Protein levels in four human pancreatic cancer cell lines: AsPC-1, Hs766t, MIA PaCa-2 and PL45 [1-113 of 453]

Whole-cell lysates of four established human pancreatic cancer cell lines were digested and measured by label-free mass spectrometry to describe their protein content. AsPC-1 and PL45 are adenocarcinoma lines with an epithelial character. Hs766t and MIA PaCa-2 are carcinoma lines often described as less differentiated or quasi-mesenchymal. The lysates were prepared as the total-protein counterpart to a phosphotyrosine study of the same cells.

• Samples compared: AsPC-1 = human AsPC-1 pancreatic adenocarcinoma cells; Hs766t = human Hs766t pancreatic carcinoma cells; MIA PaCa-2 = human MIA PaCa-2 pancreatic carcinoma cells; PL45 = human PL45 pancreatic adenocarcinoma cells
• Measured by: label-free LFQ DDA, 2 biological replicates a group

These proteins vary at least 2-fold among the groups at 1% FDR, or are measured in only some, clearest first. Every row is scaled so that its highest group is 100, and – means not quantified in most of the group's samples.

• MVP Major vault protein | AsPC-1 = 100, Hs766t = 42, MIA PaCa-2 = <1, PL45 = 11
• KRT19 Keratin, type I cytoskeletal 19 | AsPC-1 = 100, Hs766t = 3, MIA PaCa-2 = 9, PL45 = 74
• PLS3 Plastin-3 | AsPC-1 = 89, Hs766t = 100, MIA PaCa-2 = 2, PL45 = 22
• ANXA4 Annexin A4 | AsPC-1 = 100, Hs766t = 9, MIA PaCa-2 = 4, PL45 = 8
• SFN 14-3-3 protein sigma | AsPC-1 = 100, Hs766t = 54, MIA PaCa-2 = 3, PL45 = 35
• CAT Catalase | AsPC-1 = 11, Hs766t = 100, MIA PaCa-2 = 7, PL45 = 3
• CAVIN1 Caveolae-associated protein 1 | AsPC-1 = 3, Hs766t = 100, MIA PaCa-2 = 8, PL45 = 10
• PDLIM1 PDZ and LIM domain protein 1 | AsPC-1 = 33, Hs766t = 100, MIA PaCa-2 = 4, PL45 = 36
• MYOF Myoferlin | AsPC-1 = 39, Hs766t = 100, MIA PaCa-2 = 3, PL45 = 25
• PYGB Glycogen phosphorylase, brain form | AsPC-1 = 100, Hs766t = 54, MIA PaCa-2 = 20, PL45 = 6
• PLEC Plectin | AsPC-1 = 71, Hs766t = 100, MIA PaCa-2 = 10, PL45 = 39
• CTNND1 Catenin delta-1 | AsPC-1 = 54, Hs766t = 59, MIA PaCa-2 = 8, PL45 = 100
• PSAT1 Phosphoserine aminotransferase | AsPC-1 = 8, Hs766t = 32, MIA PaCa-2 = 100, PL45 = 44
• STAT1 Signal transducer and activator of transcription 1-alpha/beta | AsPC-1 = 7, Hs766t = 100, MIA PaCa-2 = 5, PL45 = 50
• ATP2A2 Sarcoplasmic/endoplasmic reticulum calcium ATPase 2 | AsPC-1 = 100, Hs766t = 59, MIA PaCa-2 = 4, PL45 = 70
• TNKS1BP1 182 kDa tankyrase-1-binding protein | AsPC-1 = 35, Hs766t = 100, MIA PaCa-2 = 8, PL45 = 70
• CTSB Cathepsin B | AsPC-1 = 100, Hs766t = 10, MIA PaCa-2 = 11, PL45 = 4
• GLUD1/GLUD2 Glutamate dehydrogenase 1, mitochondrial | AsPC-1 = 74, Hs766t = 100, MIA PaCa-2 = 35, PL45 = 9
• KRT8 Keratin, type II cytoskeletal 8 | AsPC-1 = 100, Hs766t = 12, MIA PaCa-2 = 22, PL45 = 61
• PCK2 Phosphoenolpyruvate carboxykinase [GTP], mitochondrial | AsPC-1 = 64, Hs766t = 20, MIA PaCa-2 = 100, PL45 = 4
• CD44 CD44 antigen | AsPC-1 = 15, Hs766t = 100, MIA PaCa-2 = 42, PL45 = 13
• GLO1 Lactoylglutathione lyase | AsPC-1 = 15, Hs766t = 13, MIA PaCa-2 = 100, PL45 = 53
• SPTBN1 Spectrin beta chain, non-erythrocytic 1 | AsPC-1 = 100, Hs766t = 22, MIA PaCa-2 = 9, PL45 = 54
• MCM6 DNA replication licensing factor MCM6 | AsPC-1 = 10, Hs766t = 21, MIA PaCa-2 = 100, PL45 = 98
• CAST Calpastatin | AsPC-1 = 24, Hs766t = 100, MIA PaCa-2 = 11, PL45 = 39
• PABPC1 Polyadenylate-binding protein 1 | AsPC-1 = 79, Hs766t = 14, MIA PaCa-2 = 100, PL45 = 99
• SLC25A13 Electrogenic aspartate/glutamate antiporter SLC25A13, mitochondrial | AsPC-1 = 100, Hs766t = 17, MIA PaCa-2 = 2, PL45 = 21
• CTPS1 CTP synthase 1 | AsPC-1 = 5, Hs766t = 100, MIA PaCa-2 = 19, PL45 = 23
• ITGB1 Integrin beta-1 | AsPC-1 = 100, Hs766t = 50, MIA PaCa-2 = 10, PL45 = 65
• ASNS Asparagine synthetase [glutamine-hydrolyzing] | AsPC-1 = 100, Hs766t = 12, MIA PaCa-2 = 86, PL45 = 93
• NT5E 5'-nucleotidase | AsPC-1 = 100, Hs766t = 65, MIA PaCa-2 = 14, PL45 = 21
• SPTAN1 Spectrin alpha chain, non-erythrocytic 1 | AsPC-1 = 100, Hs766t = 25, MIA PaCa-2 = 14, PL45 = 52
• DPP3 Dipeptidyl peptidase 3 | AsPC-1 = 100, Hs766t = 74, MIA PaCa-2 = 13, PL45 = 62
• MYO1C Unconventional myosin-Ic | AsPC-1 = 100, Hs766t = 37, MIA PaCa-2 = 34, PL45 = 11
• KRT18 Keratin, type I cytoskeletal 18 | AsPC-1 = 100, Hs766t = 14, MIA PaCa-2 = 27, PL45 = 84
• HIBADH 3-hydroxyisobutyrate dehydrogenase, mitochondrial | AsPC-1 = 100, Hs766t = 26, MIA PaCa-2 = 13, PL45 = 15
• SERPINB1 Leukocyte elastase inhibitor | AsPC-1 = 89, Hs766t = 8, MIA PaCa-2 = 14, PL45 = 100
• CAPG Macrophage-capping protein | AsPC-1 = 100, Hs766t = 10, MIA PaCa-2 = 25, PL45 = 21
• TXNL1 Thioredoxin-like protein 1 | AsPC-1 = 11, Hs766t = 48, MIA PaCa-2 = 100, PL45 = 23
• G6PD Glucose-6-phosphate 1-dehydrogenase | AsPC-1 = 29, Hs766t = 100, MIA PaCa-2 = 20, PL45 = 18
• ANXA2/ANXA2P2 Annexin A2 | AsPC-1 = 98, Hs766t = 57, MIA PaCa-2 = 20, PL45 = 100
• HUWE1 E3 ubiquitin-protein ligase HUWE1 | AsPC-1 = 18, Hs766t = 76, MIA PaCa-2 = 15, PL45 = 100
• CLIC4 Chloride intracellular channel protein 4 | AsPC-1 = 32, Hs766t = 100, MIA PaCa-2 = 35, PL45 = 13
• ERO1A ERO1-like protein alpha | AsPC-1 = 69, Hs766t = 26, MIA PaCa-2 = 13, PL45 = 100
• IGF2BP2 Insulin-like growth factor 2 mRNA-binding protein 2 | AsPC-1 = 74, Hs766t = 10, MIA PaCa-2 = 72, PL45 = 100
• ANXA5 Annexin A5 | AsPC-1 = 68, Hs766t = 100, MIA PaCa-2 = 17, PL45 = 16
• NAMPT Nicotinamide phosphoribosyltransferase | AsPC-1 = 19, Hs766t = 100, MIA PaCa-2 = 48, PL45 = 57
• NARS1 Asparagine--tRNA ligase, cytoplasmic | AsPC-1 = 16, Hs766t = 59, MIA PaCa-2 = 100, PL45 = 50
• ECI1 Enoyl-CoA delta isomerase 1, mitochondrial | AsPC-1 = 100, Hs766t = 34, MIA PaCa-2 = 16, PL45 = 18
• FLNA Filamin-A | AsPC-1 = 27, Hs766t = 100, MIA PaCa-2 = 21, PL45 = 45
• SLC7A5 Large neutral amino acids transporter small subunit 1 | AsPC-1 = 13, Hs766t = 100, MIA PaCa-2 = 30, PL45 = 22
• GMPS GMP synthase [glutamine-hydrolyzing] | AsPC-1 = 14, Hs766t = 34, MIA PaCa-2 = 100, PL45 = 71
• UGDH UDP-glucose 6-dehydrogenase | AsPC-1 = 100, Hs766t = 26, MIA PaCa-2 = 9, PL45 = 15
• ETHE1 Persulfide dioxygenase ETHE1, mitochondrial | AsPC-1 = 100, Hs766t = 32, MIA PaCa-2 = 15, PL45 = 13
• ALDH7A1 Alpha-aminoadipic semialdehyde dehydrogenase | AsPC-1 = 13, Hs766t = 37, MIA PaCa-2 = 100, PL45 = 21
• GSN Gelsolin | AsPC-1 = 64, Hs766t = 100, MIA PaCa-2 = 52, PL45 = 11
• ACOT7 Cytosolic acyl coenzyme A thioester hydrolase | AsPC-1 = 38, Hs766t = 100, MIA PaCa-2 = 84, PL45 = 16
• MCM4 DNA replication licensing factor MCM4 | AsPC-1 = 13, Hs766t = 16, MIA PaCa-2 = 85, PL45 = 100
• CRYZ Quinone oxidoreductase | AsPC-1 = 100, Hs766t = 11, MIA PaCa-2 = 28, PL45 = 52
• TGM2 Protein-glutamine gamma-glutamyltransferase 2 | AsPC-1 = 42, Hs766t = 31, MIA PaCa-2 = 20, PL45 = 100
• MYBBP1A Myb-binding protein 1A | AsPC-1 = 12, Hs766t = 19, MIA PaCa-2 = 100, PL45 = 18
• ARHGAP1 Rho GTPase-activating protein 1 | AsPC-1 = 100, Hs766t = 68, MIA PaCa-2 = 18, PL45 = 26
• SMC4 Structural maintenance of chromosomes protein 4 | AsPC-1 = 15, Hs766t = 61, MIA PaCa-2 = 86, PL45 = 100
• SUPT16H FACT complex subunit SPT16 | AsPC-1 = 17, Hs766t = 46, MIA PaCa-2 = 87, PL45 = 100
• TOP1 DNA topoisomerase 1 | AsPC-1 = 35, Hs766t = 10, MIA PaCa-2 = 100, PL45 = 31
• GSTK1 Glutathione S-transferase kappa 1 | AsPC-1 = 100, Hs766t = 48, MIA PaCa-2 = 17, PL45 = 27
• FDPS Farnesyl pyrophosphate synthase | AsPC-1 = 36, Hs766t = 100, MIA PaCa-2 = 14, PL45 = 41
• HK1 Hexokinase-1 | AsPC-1 = 17, Hs766t = 100, MIA PaCa-2 = 17, PL45 = 16
• HEATR1 HEAT repeat-containing protein 1 | AsPC-1 = 29, Hs766t = 16, MIA PaCa-2 = 100, PL45 = 58
• LRRC59 Leucine-rich repeat-containing protein 59 | AsPC-1 = 29, Hs766t = 43, MIA PaCa-2 = 20, PL45 = 100
• ACY1 Aminoacylase-1 | AsPC-1 = 100, Hs766t = 30, MIA PaCa-2 = 24, PL45 = 16
• WARS1 Tryptophan--tRNA ligase, cytoplasmic | AsPC-1 = 48, Hs766t = 100, MIA PaCa-2 = 69, PL45 = 19
• HMGB2 High mobility group protein B2 | AsPC-1 = 64, Hs766t = 18, MIA PaCa-2 = 63, PL45 = 100
• DUT Deoxyuridine 5'-triphosphate nucleotidohydrolase, mitochondrial | AsPC-1 = 12, Hs766t = 19, MIA PaCa-2 = 18, PL45 = 100
• EHD1 EH domain-containing protein 1 | AsPC-1 = 74, Hs766t = 100, MIA PaCa-2 = 20, PL45 = 62
• DDT/DDTL D-dopachrome decarboxylase | AsPC-1 = 34, Hs766t = 100, MIA PaCa-2 = 65, PL45 = 18
• STMN1 Stathmin | AsPC-1 = 100, Hs766t = 21, MIA PaCa-2 = 58, PL45 = 30
• PGD 6-phosphogluconate dehydrogenase, decarboxylating | AsPC-1 = 71, Hs766t = 100, MIA PaCa-2 = 36, PL45 = 17
• SRI Sorcin | AsPC-1 = 100, Hs766t = 22, MIA PaCa-2 = 40, PL45 = 37
• RAB11B/RAB11A Ras-related protein Rab-11B | AsPC-1 = 100, Hs766t = 81, MIA PaCa-2 = 19, PL45 = 76
• TKT Transketolase | AsPC-1 = 41, Hs766t = 100, MIA PaCa-2 = 45, PL45 = 25
• GSR Glutathione reductase, mitochondrial | AsPC-1 = 100, Hs766t = 66, MIA PaCa-2 = 28, PL45 = 19
• CTTN Src substrate cortactin | AsPC-1 = 100, Hs766t = 49, MIA PaCa-2 = 23, PL45 = 69
• PFKP ATP-dependent 6-phosphofructokinase, platelet type | AsPC-1 = 100, Hs766t = 47, MIA PaCa-2 = 23, PL45 = 33
• FABP5 Fatty acid-binding protein 5 | AsPC-1 = 100, Hs766t = 21, MIA PaCa-2 = 58, PL45 = 79
• TAGLN2 Transgelin-2 | AsPC-1 = 100, Hs766t = 59, MIA PaCa-2 = 17, PL45 = 22
• LGALS3 Galectin-3 | AsPC-1 = 100, Hs766t = 11, MIA PaCa-2 = 59, PL45 = 44
• MYH9 Myosin-9 | AsPC-1 = 61, Hs766t = 100, MIA PaCa-2 = 26, PL45 = 68
• NPEPPS Puromycin-sensitive aminopeptidase | AsPC-1 = 23, Hs766t = 20, MIA PaCa-2 = 43, PL45 = 100
• PRDX4 Peroxiredoxin-4 | AsPC-1 = 20, Hs766t = 100, MIA PaCa-2 = 98, PL45 = 65
• ATP1A1 Sodium/potassium-transporting ATPase subunit alpha-1 | AsPC-1 = 55, Hs766t = 100, MIA PaCa-2 = 28, PL45 = 27
• PGM1 Phosphoglucomutase-1 | AsPC-1 = 97, Hs766t = 69, MIA PaCa-2 = 21, PL45 = 100
• S100A11 Protein S100-A11 | AsPC-1 = 100, Hs766t = 70, MIA PaCa-2 = 26, PL45 = 45
• TMSB10 Thymosin beta-10 | AsPC-1 = 100, Hs766t = 17, MIA PaCa-2 = 27, PL45 = 38
• ECH1 Delta(3,5)-Delta(2,4)-dienoyl-CoA isomerase, mitochondrial | AsPC-1 = 100, Hs766t = 61, MIA PaCa-2 = 55, PL45 = 25
• ATAD3A ATPase family AAA domain-containing protein 3A | AsPC-1 = 64, Hs766t = 100, MIA PaCa-2 = 44, PL45 = 23
• EFHD2 EF-hand domain-containing protein D2 | AsPC-1 = 100, Hs766t = 82, MIA PaCa-2 = 17, PL45 = 19
• CAPN1 Calpain-1 catalytic subunit | AsPC-1 = 100, Hs766t = 60, MIA PaCa-2 = 23, PL45 = 75
• SLC3A2 Amino acid transporter heavy chain SLC3A2 | AsPC-1 = 21, Hs766t = 100, MIA PaCa-2 = 45, PL45 = 44
• GLS Glutaminase kidney isoform, mitochondrial | AsPC-1 = 83, Hs766t = 100, MIA PaCa-2 = 16, PL45 = 42
• SEC31A Protein transport protein Sec31A | AsPC-1 = 45, Hs766t = 100, MIA PaCa-2 = 22, PL45 = 13
• HSPB1 Heat shock protein beta-1 | AsPC-1 = 48, Hs766t = 26, MIA PaCa-2 = 55, PL45 = 100
• UBA1 Ubiquitin-like modifier-activating enzyme 1 | AsPC-1 = 29, Hs766t = 62, MIA PaCa-2 = 100, PL45 = 35
• RAB14 Ras-related protein Rab-14 | AsPC-1 = 62, Hs766t = 100, MIA PaCa-2 = 15, PL45 = 60
• TMOD3 Tropomodulin-3 | AsPC-1 = 52, Hs766t = 56, MIA PaCa-2 = 18, PL45 = 100
• CORO1B Coronin-1B | AsPC-1 = 100, Hs766t = 61, MIA PaCa-2 = 22, PL45 = 29
• FASN Fatty acid synthase | AsPC-1 = 27, Hs766t = 74, MIA PaCa-2 = 80, PL45 = 100
• RPN2 Dolichyl-diphosphooligosaccharide--protein glycosyltransferase subunit 2 | AsPC-1 = 100, Hs766t = 80, MIA PaCa-2 = 21, PL45 = 75
• LASP1 LIM and SH3 domain protein 1 | AsPC-1 = 67, Hs766t = 24, MIA PaCa-2 = 26, PL45 = 100
• S100A10 Protein S100-A10 | AsPC-1 = 100, Hs766t = 52, MIA PaCa-2 = 18, PL45 = 42
• LMNA Prelamin-A/C | AsPC-1 = 64, Hs766t = 100, MIA PaCa-2 = 28, PL45 = 36
• ANXA1 Annexin A1 | AsPC-1 = 29, Hs766t = 100, MIA PaCa-2 = 75, PL45 = 64
• ACADVL Very long-chain specific acyl-CoA dehydrogenase, mitochondrial | AsPC-1 = 100, Hs766t = 60, MIA PaCa-2 = 60, PL45 = 25

The epithelial keratins KRT19 and KRT8 are highest in AsPC-1 and PL45 and much lower in Hs766t and MIA PaCa-2, which fits the epithelial versus less differentiated character of these lines. MIA PaCa-2 has the highest level of the serine synthesis enzyme PSAT1. The asparagine synthetase ASNS is high in every line except Hs766t.